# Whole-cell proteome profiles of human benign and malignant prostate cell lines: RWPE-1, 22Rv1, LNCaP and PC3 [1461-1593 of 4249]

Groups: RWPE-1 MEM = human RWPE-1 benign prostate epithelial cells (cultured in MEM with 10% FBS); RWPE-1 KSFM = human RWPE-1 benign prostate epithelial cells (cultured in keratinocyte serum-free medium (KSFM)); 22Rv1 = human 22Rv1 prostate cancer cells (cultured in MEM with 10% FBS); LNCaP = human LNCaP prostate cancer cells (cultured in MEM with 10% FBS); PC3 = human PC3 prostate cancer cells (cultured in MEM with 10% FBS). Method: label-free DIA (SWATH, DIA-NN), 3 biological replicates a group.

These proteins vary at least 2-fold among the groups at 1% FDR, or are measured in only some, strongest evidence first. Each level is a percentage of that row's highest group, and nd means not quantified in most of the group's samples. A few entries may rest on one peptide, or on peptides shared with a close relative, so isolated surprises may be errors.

gene	RWPE-1 MEM	RWPE-1 KSFM	22Rv1	LNCaP	PC3
SCPEP1	56	40	38	100	44
HK2	35	41	34	47	100
UBE2S	29	39	100	45	84
EBP	87	100	66	39	37
KCNMA1	nd	nd	nd	19	100
TOMM40	88	100	83	66	38
AARS1	44	61	61	100	40
UBFD1	31	41	74	100	76
NT5C3B	54	69	92	100	33
STX12	52	34	71	100	59
TWSG1	nd	nd	nd	18	100
FOSL2	100	86	nd	nd	20
RRAS2	100	91	31	59	49
EPDR1	nd	nd	34	15	100
GINS4	31	35	100	70	35
ITPA	31	25	100	43	100
SET	100	98	64	81	32
TLCD1	39	52	76	100	12
ZNFX1	100	43	31	34	50
DTD1	33	40	74	44	100
MAP4K4	28	27	46	41	100
TRIM47	45	51	26	16	100
TRIP6	100	100	nd	nd	18
TBC1D5	34	41	100	61	89
HSD17B7	34	42	100	53	41
PBRM1	47	50	100	75	33
SPPL2A	100	36	50	57	22
UBE4A	38	40	45	70	100
ASPSCR1	45	34	78	100	73
THBS1	90	97	nd	18	100
PROCR	79	100	nd	nd	26
FAM3C	41	34	35	66	100
FANCI	28	37	100	45	34
PPP1R7	98	100	84	53	32
MRPL28	55	74	87	100	37
DNAJC9	98	100	59	40	95
ARL8A	75	70	100	57	36
SPNS1	100	93	66	31	63
PRKRA	75	100	34	44	72
QKI	100	79	26	50	67
SULT1A3/SULT1A4	82	100	nd	nd	15
RALY	100	90	37	45	55
HINT3	36	30	100	77	40
TBL2	34	36	34	49	100
DPY19L1	36	52	19	nd	100
HIKESHI	100	84	46	74	28
DKC1	72	100	41	64	32
MSMO1	55	63	100	41	29
TUBB2A	61	61	100	32	65
MRPL58	47	67	76	100	38
SP100	100	57	nd	32	91
TMX1	42	46	32	34	100
ZSWIM8	44	43	34	28	100
NOL8	94	100	35	40	29
MEX3C	36	27	100	75	65
UCKL1	36	32	61	65	100
MSTO1	40	48	33	60	100
UCHL5	57	68	100	56	40
FXN	63	87	42	100	28
HM13	91	82	37	77	100
TUSC2	36	27	51	64	100
PTK2B	26	23	100	48	25
TMEM160	44	48	100	52	27
MGAT2	33	34	100	83	64
CAP1	95	89	53	38	100
RBM12B	76	100	41	29	50
REXO4	93	100	38	36	36
DNAJB1	100	65	35	38	66
TRIP10	100	86	14	31	69
ATP9A	27	nd	49	33	100
PPIF	38	55	85	100	89
COPG2	35	36	39	100	60
URB2	84	100	51	49	32
FTL	87	65	80	100	36
DDX24	100	82	35	82	51
EXOC2	68	65	61	33	100
ARL6IP6	94	100	50	27	77
PDCD6IP	39	38	61	46	100
CASP4	100	30	nd	23	39
IQGAP2	nd	63	7	100	29
S100A2	77	100	nd	nd	16
RAB2A	79	81	100	74	35
GTPBP6	38	40	100	78	31
NPM3	66	100	33	98	25
DERA	100	94	56	31	nd
NAGK	41	41	44	36	100
SNF8	53	48	100	29	43
VAMP8	100	67	33	50	75
DDX59	87	100	88	47	37
SCARB1	100	34	68	49	28
ABRAXAS2	80	100	75	36	51
CLPP	39	35	85	100	42
EIF2AK2	69	67	44	34	100
ARID2	48	45	100	63	34
MAPRE1	100	91	35	46	52
STK38	100	80	36	38	90
NECTIN1	100	47	37	25	25
WBP2	77	26	73	84	100
ITM2C	18	nd	28	27	100
MRPL57	44	63	85	100	33
GTPBP4	80	80	53	100	34
DDX46	99	100	63	71	37
MBLAC1	33	26	62	100	34
LRPAP1	48	60	33	86	100
MRPL19	47	64	90	100	37
ARL6IP5	55	62	31	100	90
CABP7	40	31	61	100	62
ALKBH7	42	22	86	100	90
MRPL24	49	67	100	87	39
TSFM	46	54	100	85	37
RILPL1	38	45	100	27	80
PGM2	99	100	39	82	53
DDX51	85	100	68	55	36
SCRN3	49	44	32	100	62
CALR	36	61	86	40	100
QSOX2	85	100	60	86	22
SNX14	32	32	40	24	100
RPL7L1	88	100	32	83	44
STON2	89	100	nd	11	nd
UQCC6	41	23	85	100	52
NCBP2	100	100	64	77	34
UBA3	40	47	93	100	42
RTF2	100	61	28	42	49
ACTB/ACTG1	55	54	64	38	100
CERS6	80	100	38	36	34
TRAFD1	100	31	83	38	91
ZG16B	nd	nd	100	15	nd
ZC3H11A	80	93	100	34	41
EXOC7	61	53	60	39	100
TFAM	45	57	37	100	42
HIRIP3	75	98	89	100	29
TRMT2A	32	37	46	100	66
TOR1AIP1	100	83	59	41	43